# Hippocampal proteome of rTg4510 tau transgenic and non-transgenic mice given the kinase inhibitor GSK2606414 or vehicle

rTg4510 mice express human tau carrying the P301L mutation in forebrain neurons and develop tau pathology, brain atrophy and cognitive decline; at four months they are at an early stage of disease. GSK2606414 was developed as a selective inhibitor of the stress kinase PERK but inhibits many other kinases at low micromolar concentrations; in this study its benefits to transgenic mice at this age were independent of PERK activity and occurred without a change in tau phosphorylation. Female transgenic and non-transgenic mice received the drug or vehicle by oral gavage daily for about a month from four months of age, and their hippocampi were compared by isobaric-tag proteomics.

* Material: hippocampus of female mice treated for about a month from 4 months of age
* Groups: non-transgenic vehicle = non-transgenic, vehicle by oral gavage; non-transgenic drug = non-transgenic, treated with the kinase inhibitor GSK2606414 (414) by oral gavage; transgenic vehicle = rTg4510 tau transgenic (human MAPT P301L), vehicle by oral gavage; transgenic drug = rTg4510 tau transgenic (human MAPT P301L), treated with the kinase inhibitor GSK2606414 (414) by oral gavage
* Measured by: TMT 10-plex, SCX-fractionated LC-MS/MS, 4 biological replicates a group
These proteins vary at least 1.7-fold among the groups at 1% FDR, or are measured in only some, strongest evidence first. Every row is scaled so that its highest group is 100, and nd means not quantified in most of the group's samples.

| gene | non-transgenic vehicle | non-transgenic drug | transgenic vehicle | transgenic drug |
| --- | --- | --- | --- | --- |
| Ahcyl1 | 52 | 63 | 100 | 78 |
| Tuba1a | 55 | 64 | 100 | 69 |
| Ak5 | 57 | 66 | 100 | 75 |
| Sst | 100 | 85 | 57 | 60 |

Somatostatin is lower in both transgenic groups than in non-transgenic mice. Tubulin alpha-1A, adenylate kinase 5 and S-adenosylhomocysteine hydrolase-like protein 1 peak in vehicle-treated transgenic mice and sit lower in drug-treated transgenic mice.